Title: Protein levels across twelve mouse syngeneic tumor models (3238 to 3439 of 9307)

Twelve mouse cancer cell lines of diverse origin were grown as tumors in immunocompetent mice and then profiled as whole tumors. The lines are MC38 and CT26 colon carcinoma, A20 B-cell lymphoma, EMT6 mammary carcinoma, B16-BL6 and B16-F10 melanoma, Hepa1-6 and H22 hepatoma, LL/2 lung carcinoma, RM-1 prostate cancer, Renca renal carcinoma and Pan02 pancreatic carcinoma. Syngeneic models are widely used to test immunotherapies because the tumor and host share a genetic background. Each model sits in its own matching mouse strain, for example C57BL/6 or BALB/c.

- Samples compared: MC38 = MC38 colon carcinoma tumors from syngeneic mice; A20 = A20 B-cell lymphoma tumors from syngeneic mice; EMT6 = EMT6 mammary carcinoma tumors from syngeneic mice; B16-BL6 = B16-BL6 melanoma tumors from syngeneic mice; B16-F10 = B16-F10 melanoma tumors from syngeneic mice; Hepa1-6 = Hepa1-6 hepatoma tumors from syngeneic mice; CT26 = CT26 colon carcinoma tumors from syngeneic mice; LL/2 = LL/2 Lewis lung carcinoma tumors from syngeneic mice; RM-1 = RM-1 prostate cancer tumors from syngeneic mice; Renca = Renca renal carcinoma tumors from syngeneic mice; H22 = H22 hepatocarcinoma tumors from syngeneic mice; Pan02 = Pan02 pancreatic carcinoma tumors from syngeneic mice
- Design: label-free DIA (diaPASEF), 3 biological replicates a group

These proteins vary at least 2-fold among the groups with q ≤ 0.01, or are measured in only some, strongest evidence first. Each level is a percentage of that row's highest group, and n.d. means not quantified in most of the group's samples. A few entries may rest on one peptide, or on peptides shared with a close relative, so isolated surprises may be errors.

gene	description	MC38	A20	EMT6	B16-BL6	B16-F10	Hepa1-6	CT26	LL/2	RM-1	Renca	H22	Pan02
Prss23	Serine protease 23	93	29	71	100	41	41	15	19	18	38	32	64
Aaas	Aladin	49	68	32	70	100	25	33	56	45	24	25	30
Lrrc7	Leucine-rich repeat-containing protein 7	44	100	23	32	29	33	33	36	13	24	53	31
Cgas	Cyclic GMP-AMP synthase	100	16	60	59	74	12	92	38	43	20	23	51
Nmi	N-myc-interactor	100	46	92	28	18	77	64	69	92	72	50	64
Pcmtd1	Protein-L-isoaspartate O-methyltransferase domain-containing protein 1	35	37	33	49	35	47	48	65	39	100	19	57
Clec10a	C-type lectin domain family 10 member A	21	7	13	17	14	39	9	100	20	31	17	22
Gmip	GEM-interacting protein	100	89	67	26	30	61	47	95	63	85	62	95
Wbp1l	WW domain binding protein 1-like	17	9	71	86	100	18	26	94	51	37	7	23
Psmb6	Proteasome subunit beta type-6	40	16	17	38	26	42	23	32	40	16	100	40
Ifit3	Interferon-induced protein with tetratricopeptide repeats 3	72	10	46	26	11	34	48	32	100	22	73	99
Topors	E3 ubiquitin-protein ligase Topors	47	55	27	50	100	33	18	39	64	29	38	27
Prmt6	Protein arginine N-methyltransferase 6	39	59	71	29	21	64	37	37	100	27	58	27
Nit1	Deaminated glutathione amidase	28	24	25	42	31	100	38	51	52	81	24	79
Rprd1a	Regulation of nuclear pre-mRNA domain-containing protein 1A	33	57	31	40	26	26	100	57	64	41	24	32
Anxa7	Annexin A7	45	31	60	28	21	73	82	32	50	100	43	34
Lsm1	U6 snRNA-associated Sm-like protein LSm1	35	100	52	26	21	42	36	28	39	42	69	38
Vps8	Vacuolar protein sorting-associated protein 8 homolog	64	27	44	42	43	44	49	53	29	100	35	66
Pde4dip	Myomegalin	66	36	95	53	48	86	100	55	53	58	28	87
Utp6	U3 small nucleolar RNA-associated protein 6 homolog	55	100	27	37	52	36	47	75	50	22	31	20
Fcer1g	High affinity immunoglobulin epsilon receptor subunit gamma	68	30	93	18	16	41	100	68	44	51	61	48
Fam185a	Protein FAM185A	100	75	47	24	22	76	45	70	20	58	33	31
Ca4	Carbonic anhydrase 4	11	14	11	6	7	70	15	8	14	6	100	4
Lrrc25	Leucine-rich repeat-containing protein 25	86	15	77	17	15	18	89	100	43	59	41	86
Magt1	Dolichyl-diphosphooligosaccharide--protein glycosyltransferase subunit MAGT1	39	38	36	85	100	23	36	54	36	38	24	37
Rsad2	S-adenosylmethionine-dependent nucleotide dehydratase RSAD2	100	17	40	62	58	13	18	21	48	19	27	15
Pard3	Partitioning defective 3 homolog	68	n.d.	96	47	65	93	64	54	71	100	30	75
Galnt4	Polypeptide N-acetylgalactosaminyltransferase 4	79	23	62	83	82	47	61	87	73	37	39	100
Itfg1	T-cell immunomodulatory protein	26	23	49	72	100	34	30	28	24	91	25	28
P01806	Ig heavy chain V region 441	13	12	72	16	8	12	26	6	16	27	100	16
Ppm1a	Protein phosphatase 1A	32	33	48	35	25	53	47	100	61	51	42	78
Elovl6	Very long chain fatty acid elongase 6	69	50	89	69	100	16	42	84	57	14	84	15
Ireb2	Iron-responsive element-binding protein 2	49	100	29	54	42	34	23	40	27	25	36	32
Ranbp6	Ran-binding protein 6	100	27	26	78	85	31	19	31	20	27	38	46
Coq4	Ubiquinone biosynthesis protein COQ4 homolog, mitochondrial	52	82	36	78	100	40	72	48	37	26	61	27
Surf2	Surfeit locus protein 2	59	73	40	60	59	48	93	72	56	24	100	57
Rpusd3	Mitochondrial mRNA pseudouridine synthase Rpusd3	83	100	26	92	81	80	38	52	43	56	57	29
Cplx2	Complexin-2	6	n.d.	26	n.d.	n.d.	9	100	n.d.	81	n.d.	8	37
Afdn	Afadin	81	28	49	77	71	100	55	69	44	77	82	46
P03987	Ig gamma-3 chain C region	17	8	58	32	12	30	31	20	10	23	100	41
Folr2	Folate receptor beta	33	6	23	19	18	18	28	100	21	31	24	42
Dcp1b	mRNA-decapping enzyme 1B	n.d.	53	37	100	88	49	61	36	14	11	11	28
Foxp1	Forkhead box protein P1	22	78	85	56	54	56	96	47	52	58	38	100
Prkar1a	cAMP-dependent protein kinase type I-alpha regulatory subunit	53	43	42	33	38	56	39	34	33	100	28	41
Slc20a2	Sodium-dependent phosphate transporter 2	28	21	36	65	100	55	62	37	63	39	21	34
Arhgef28	Rho guanine nucleotide exchange factor 28	95	n.d.	79	16	n.d.	100	23	89	44	62	51	60
Morf4l2	Mortality factor 4-like protein 2	57	65	30	25	18	40	42	43	49	27	100	33
Kiaa1671	Uncharacterized protein KIAA1671	26	10	59	n.d.	12	50	17	23	16	32	18	100
Ralb	Ras-related protein Ral-B	55	26	46	61	57	50	48	53	42	100	33	47
Enoph1	Enolase-phosphatase E1	85	59	53	42	20	100	50	57	43	32	87	74
H2-Q8	H-2 class I histocompatibility antigen, Q8 alpha chain	22	89	100	18	18	23	31	25	37	31	20	22
Taf1c	TATA box-binding protein-associated factor RNA polymerase I subunit C	46	100	19	16	24	22	28	76	19	18	27	19
Parp9	Protein mono-ADP-ribosyltransferase PARP9	100	32	68	22	16	46	45	41	56	69	51	74
Ak5	Adenylate kinase isoenzyme 5	n.d.	n.d.	n.d.	n.d.	n.d.	n.d.	100	n.d.	8	n.d.	4	86
Chmp4c	Charged multivesicular body protein 4c	n.d.	n.d.	n.d.	n.d.	2	100	n.d.	n.d.	n.d.	26	20	n.d.
Tpd52l1	Tumor protein D53	n.d.	n.d.	16	94	100	7	n.d.	n.d.	9	n.d.	n.d.	34
Cmtm4	CKLF-like MARVEL transmembrane domain-containing protein 4	59	19	51	62	100	58	65	31	21	42	24	39
Pex11a	Peroxisomal membrane protein 11A	n.d.	26	21	39	79	21	42	15	14	100	18	18
Bsg	Basigin	45	30	100	55	65	19	69	35	44	51	68	19
Ufsp1	Ufm1-specific protease 1	31	11	14	21	18	100	37	17	27	42	54	31
Tmem143	Transmembrane protein 143	37	19	19	61	94	29	100	21	24	61	54	42
Adam8	Disintegrin and metalloproteinase domain-containing protein 8	24	12	100	14	14	20	48	31	22	29	37	19
Golga5	Golgin subfamily A member 5	34	45	46	57	100	22	43	40	61	38	32	47
Bri3bp	BRI3-binding protein	45	100	51	58	59	24	29	33	26	30	33	26
Chlsn	Cholesin	96	75	68	47	46	78	100	94	46	23	80	48
Camsap2	Calmodulin-regulated spectrin-associated protein 2	51	19	34	32	30	59	47	37	40	31	100	44
Cyfip1	Cytoplasmic FMR1-interacting protein 1	71	30	75	53	45	84	84	58	59	61	40	100
Pcdhga4	Protocadherin gamma-A4	36	14	75	31	59	23	84	30	100	36	47	37
Selenos	Selenoprotein S	45	36	38	86	100	41	57	29	44	22	31	36
Pimreg	Protein PIMREG	43	20	31	27	45	n.d.	49	87	100	10	8	6
Slc38a10	Solute carrier family 38 member 10	44	32	55	97	100	22	31	34	45	69	44	58
Casp8	Caspase-8	54	28	55	28	28	100	31	44	33	44	58	52
Stk17b	Serine/threonine-protein kinase 17B	59	86	79	14	13	34	44	31	47	52	100	87
Noc4l	Nucleolar complex protein 4 homolog	58	100	31	43	51	42	58	50	51	23	58	22
Uhrf1	E3 ubiquitin-protein ligase UHRF1	77	100	30	51	79	35	72	65	56	56	87	19
P01680	Ig kappa chain V-IV region S107B	7	4	36	13	17	28	11	10	3	16	100	82
B3galnt2	UDP-GalNAc:beta-1,3-N-acetylgalactosaminyltransferase 2	38	81	25	22	31	25	42	100	27	93	69	25
Gstk1	Glutathione S-transferase kappa 1	34	100	71	16	18	23	32	37	20	26	82	71
Smc6	Structural maintenance of chromosomes protein 6	39	100	31	28	31	42	69	64	39	38	48	43
Kdm3a	Lysine-specific demethylase 3A	39	25	29	100	80	74	45	68	53	46	62	26
Zfyve26	Zinc finger FYVE domain-containing protein 26	25	55	41	35	44	37	29	63	35	100	42	55
Col4a1	Collagen alpha-1(IV) chain	46	32	39	97	94	100	34	43	41	35	19	51
Mrps35	Small ribosomal subunit protein mS35	73	75	27	77	100	56	61	65	52	67	43	31
Tlr3	Toll-like receptor 3	56	20	85	100	94	38	40	56	24	72	26	58
Uba3	NEDD8-activating enzyme E1 catalytic subunit	54	43	58	41	28	100	56	23	44	60	64	54
Hspb6	Heat shock protein beta-6	n.d.	n.d.	10	15	3	91	6	1	6	18	21	100
Phyh	Phytanoyl-CoA dioxygenase, peroxisomal	24	93	82	100	81	34	63	39	34	82	28	48
Ncapg2	Condensin-2 complex subunit G2	45	79	40	53	50	23	100	57	36	52	55	37
Dnajc16	DnaJ homolog subfamily C member 16	55	32	29	100	98	32	30	76	69	93	32	44
Peds1	Plasmanylethanolamine desaturase 1	29	24	28	100	99	26	25	24	26	52	23	28
Hsdl2	Hydroxysteroid dehydrogenase-like protein 2	63	76	26	100	83	34	25	48	28	40	39	40
Dmtn	Dematin	9	9	11	28	100	9	11	12	8	10	7	8
Pclaf	PCNA-associated factor	23	100	8	20	25	n.d.	20	30	31	21	9	8
Kbtbd11	Kelch repeat and BTB domain-containing protein 11	21	13	53	15	35	24	18	28	17	21	36	100
Lpar5	Lysophosphatidic acid receptor 5	n.d.	6	n.d.	81	100	15	n.d.	n.d.	n.d.	n.d.	n.d.	n.d.
Accs	1-aminocyclopropane-1-carboxylate synthase-like protein 1	46	22	56	31	31	67	50	48	88	98	58	100
Tafazzin	Tafazzin	100	40	19	29	47	32	27	65	30	20	14	26
Fnbp4	Formin-binding protein 4	38	95	36	24	41	65	63	77	100	33	62	35
Aifm2	Ferroptosis suppressor protein 1	36	21	100	36	37	39	41	38	52	75	34	30
Ralgapa1	Ral GTPase-activating protein subunit alpha-1	52	54	61	42	44	21	51	100	47	40	68	66
Trim44	Tripartite motif-containing protein 44	6	100	44	42	57	77	13	9	42	43	14	50
Psat1	Phosphoserine aminotransferase	93	86	78	65	24	51	100	30	78	73	74	41
Rbms3	RNA-binding motif, single-stranded-interacting protein 3	52	79	72	84	44	76	18	68	10	64	100	100
Spire1	Protein spire homolog 1	54	23	45	56	100	24	22	60	37	15	37	60
Timp3	Metalloproteinase inhibitor 3	21	17	33	58	91	100	29	15	16	22	41	61
Castor1	Cytosolic arginine sensor for mTORC1 subunit 1	96	n.d.	100	40	9	61	20	71	57	18	51	68
Rtn4ip1	NAD(P)H oxidoreductase RTN4IP1, mitochondrial	46	100	30	82	94	54	44	46	27	82	43	35
Isy1	Pre-mRNA-splicing factor ISY1 homolog	37	100	28	40	60	23	35	41	50	40	45	31
Srbd1	S1 RNA-binding domain-containing protein 1	75	91	57	48	79	53	100	77	91	52	27	48
Spred1	Sprouty-related, EVH1 domain-containing protein 1	26	33	32	52	71	82	52	40	100	17	27	26
Churc1	Protein Churchill	78	100	47	37	28	66	21	67	56	47	59	92
Mrpl4	Large ribosomal subunit protein uL4m	62	70	26	81	100	47	52	60	54	52	34	34
Rfc3	Replication factor C subunit 3	44	100	31	49	47	34	62	57	41	43	43	28
Spry2	Protein sprouty homolog 2	16	n.d.	22	49	100	n.d.	49	33	50	10	61	15
Dhx33	ATP-dependent RNA helicase DHX33	96	93	38	59	64	57	38	100	49	30	50	22
Cbr4	3-oxoacyl-[acyl-carrier-protein] reductase	68	45	33	54	78	36	58	56	40	100	18	51
Dusp22	Dual specificity protein phosphatase 22	49	52	54	94	81	79	59	71	29	100	20	33
Cdkn2b	Cyclin-dependent kinase 4 inhibitor B	100	5	11	n.d.	n.d.	79	n.d.	n.d.	n.d.	23	n.d.	18
Itgb2l	Integrin beta-2-like protein	17	9	29	10	12	50	28	50	40	n.d.	100	91
Dimt1	Dimethyladenosine transferase	100	82	47	45	64	62	83	76	93	30	61	29
Mia2	Melanoma inhibitory activity protein 2	51	56	35	66	100	37	43	97	69	57	25	48
Cox10	Protoheme IX farnesyltransferase, mitochondrial	25	40	18	100	97	26	18	26	26	24	31	22
Skap2	Src kinase-associated phosphoprotein 2	81	22	82	26	19	37	61	53	23	44	63	100
Cbfb	Core-binding factor subunit beta	78	100	89	34	29	78	69	73	69	56	57	83
Fam241b	Protein FAM241B	n.d.	6	n.d.	45	100	n.d.	n.d.	n.d.	n.d.	n.d.	n.d.	10
Mthfsd	Methenyltetrahydrofolate synthase domain-containing protein	82	100	72	15	25	73	33	59	61	63	25	30
Polr1b	DNA-directed RNA polymerase I subunit RPA2	49	100	29	39	48	35	41	68	48	29	53	26
Utp15	U3 small nucleolar RNA-associated protein 15 homolog	62	100	32	37	53	43	49	83	63	23	31	22
Naa40	N-alpha-acetyltransferase 40	52	100	22	58	34	24	17	30	27	29	27	27
Slc35b4	Nucleotide sugar transporter SLC35B4	28	16	26	63	100	13	40	38	14	48	23	32
Hmgn5	High mobility group nucleosome-binding domain-containing protein 5	20	100	29	44	35	24	42	90	46	40	71	32
Sorl1	Sortilin-related receptor	22	100	67	17	18	40	16	22	22	24	24	55
Rbmxl1	RNA binding motif protein, X-linked-like-1	37	100	25	43	87	18	20	29	88	54	25	19
Neo1	Neogenin	47	14	20	100	78	35	72	23	32	13	65	79
Slc25a12	Electrogenic aspartate/glutamate antiporter SLC25A12, mitochondrial	56	100	85	82	96	18	96	69	55	64	49	47
Ptp4a1	Protein tyrosine phosphatase type IVA 1	21	36	23	78	100	48	24	35	21	40	18	35
Cisd1	CDGSH iron-sulfur domain-containing protein 1	30	29	19	48	43	28	66	26	19	100	37	18
Pcdh18	Protocadherin 18	94	100	41	49	38	47	52	54	28	33	66	24
Map3k4	Mitogen-activated protein kinase kinase kinase 4	68	30	47	70	55	35	26	66	51	100	41	46
Ubl3	Ubiquitin-like protein 3	23	22	23	24	54	100	49	42	29	89	25	39
Pde4a	3',5'-cyclic-AMP phosphodiesterase 4A	38	28	67	31	28	24	59	87	100	46	55	51
Rfk	Riboflavin kinase	33	26	43	28	20	100	34	28	21	64	33	48
Idi1	Isopentenyl-diphosphate Delta-isomerase 1	25	100	69	40	35	49	82	58	48	44	92	26
Nfkb1	Nuclear factor NF-kappa-B p105 subunit	77	75	65	33	29	97	87	75	93	90	54	100
Utp14b	U3 small nucleolar RNA-associated protein 14 homolog B	61	100	34	55	85	51	29	32	54	27	39	15
Cluap1	Clusterin-associated protein 1	48	51	55	42	42	21	53	61	51	100	38	77
Eps8l3	Epidermal growth factor receptor kinase substrate 8-like protein 3	n.d.	n.d.	10	n.d.	16	100	13	n.d.	10	n.d.	1	1
Mks1	Tectonic-like complex member MKS1	18	87	19	72	100	n.d.	52	22	19	20	n.d.	32
Natd1	Protein NATD1	41	30	45	100	77	42	27	27	51	80	43	74
Lyn	Tyrosine-protein kinase Lyn	98	100	74	23	23	35	51	75	68	58	35	100
Ccnd3	G1/S-specific cyclin-D3	16	34	22	100	49	24	21	20	55	32	30	26
Rabggta	Geranylgeranyl transferase type-2 subunit alpha	56	39	44	31	24	59	52	28	44	58	100	48
Bcr	Breakpoint cluster region protein	52	27	100	94	75	71	56	56	98	71	80	93
Prepl	Prolyl endopeptidase-like	73	53	100	31	35	27	36	39	58	61	42	76
Znf326	DBIRD complex subunit ZNF326	31	34	23	75	100	21	34	46	70	36	23	47
Nptn	Neuroplastin	61	21	61	55	48	20	100	50	53	33	44	65
Crk	Adapter molecule crk	68	25	50	42	29	92	51	64	100	39	42	96
Polr3b	DNA-directed RNA polymerase III subunit RPC2	62	70	43	51	48	100	43	49	63	26	58	47
Pml	Protein PML	33	26	37	40	49	33	95	70	92	50	35	100
Rnf114	E3 ubiquitin-protein ligase RNF114	36	64	57	25	26	100	28	33	64	62	59	46
Atg4a	Cysteine protease ATG4A	67	46	50	64	63	24	45	32	19	100	55	39
Pet117	Protein PET117 homolog, mitochondrial	57	54	33	62	100	48	32	60	43	29	33	18
Tmem35b	Transmembrane protein 35B	46	87	82	50	62	30	14	100	24	47	27	54
Pf4	Platelet factor 4	41	9	62	39	83	74	77	68	51	77	100	26
Rasa2	Ras GTPase-activating protein 2	37	76	45	23	28	40	41	100	85	49	28	43
Mvk	Mevalonate kinase	31	22	70	50	34	31	100	79	29	65	33	55
Slc7a7	Y+L amino acid transporter 1	28	65	56	38	31	42	41	30	8	100	43	55
Cgn	Cingulin	18	11	17	11	14	100	19	14	16	31	19	22
Dnajc8	DnaJ homolog subfamily C member 8	57	100	57	36	30	37	61	75	61	49	81	51
Efcab14	EF-hand calcium-binding domain-containing protein 14	38	26	28	60	100	24	37	27	17	28	22	21
Stat2	Signal transducer and activator of transcription 2	69	63	85	23	16	68	59	45	42	100	71	56
Dpy19l1	Protein C-mannosyl-transferase DPY19L1	59	22	58	26	51	23	100	57	41	23	27	68
Pyroxd1	Pyridine nucleotide-disulfide oxidoreductase domain-containing protein 1	31	26	30	32	23	100	21	24	28	25	18	26
Noc3l	Nucleolar complex protein 3 homolog	72	100	37	59	75	52	47	71	75	24	45	27
Hyou1	Hypoxia up-regulated protein 1	20	45	46	53	100	31	49	35	51	59	49	46
Nfu1	NFU1 iron-sulfur cluster scaffold homolog, mitochondrial	34	45	38	90	88	47	47	28	40	100	45	39
Fndc3a	Fibronectin type-III domain-containing protein 3A	41	26	65	33	59	51	70	63	100	26	44	61
Nubpl	Iron-sulfur cluster transfer protein NUBPL	54	33	29	30	51	28	59	100	51	61	19	50
Bhlhe40	Class E basic helix-loop-helix protein 40	31	16	36	96	100	87	31	18	24	66	47	42
Mcoln1	Mucolipin-1	69	20	62	45	58	25	73	55	40	100	36	85
Pgd	6-phosphogluconate dehydrogenase, decarboxylating	76	53	100	43	23	69	55	70	58	91	67	76
Dennd2d	DENN domain-containing protein 2D	18	100	58	25	n.d.	56	38	10	12	17	n.d.	18
Epn2	Epsin-2	34	19	48	64	42	82	67	39	100	48	89	37
Hprt1	Hypoxanthine-guanine phosphoribosyltransferase	83	100	26	45	28	53	47	46	33	39	40	49
Nbeal2	Neurobeachin-like protein 2	31	26	50	26	27	62	27	57	29	53	100	45
Dhx58	ATP-dependent RNA helicase DHX58	41	20	66	22	13	22	29	25	100	31	42	42
Atm	Serine-protein kinase ATM	62	100	35	57	71	28	55	48	38	51	27	46
Uba6	Ubiquitin-like modifier-activating enzyme 6	100	98	75	37	28	90	93	70	66	58	76	70
Atf7ip	Activating transcription factor 7-interacting protein 1	26	21	42	51	50	59	70	35	100	40	50	53
Sarnp	SAP domain-containing ribonucleoprotein	32	59	22	52	30	73	17	46	100	53	81	15
Csnk2a1	Casein kinase II subunit alpha	40	80	49	51	62	41	31	45	42	33	100	30
Nme6	Nucleoside diphosphate kinase 6	70	76	35	78	100	47	95	59	32	31	41	24
Itgb1	Integrin beta-1	57	21	80	68	91	46	64	50	35	57	100	69
Naf1	H/ACA ribonucleoprotein complex non-core subunit NAF1	82	100	33	46	26	31	35	34	35	24	50	20
Gba1	Lysosomal acid glucosylceramidase	57	30	36	100	87	28	48	44	36	61	25	56
Pik3r2	Phosphatidylinositol 3-kinase regulatory subunit beta	40	40	100	38	27	58	30	62	65	79	35	57
B2m	Beta-2-microglobulin	48	63	100	16	15	27	78	44	52	57	28	44
Plcg1	1-phosphatidylinositol 4,5-bisphosphate phosphodiesterase gamma-1	49	26	46	95	58	73	44	45	100	55	61	81
Mmd	Monocyte to macrophage differentiation factor	21	18	65	18	22	11	86	69	100	26	25	64
Rbmx	RNA-binding motif protein, X chromosome	20	70	7	57	100	11	15	20	45	30	12	16
Ubash3b	Ubiquitin-associated and SH3 domain-containing protein B	67	28	34	62	62	37	24	44	100	24	27	87
Sel1l	Protein sel-1 homolog 1	21	52	43	61	100	21	35	50	44	61	30	39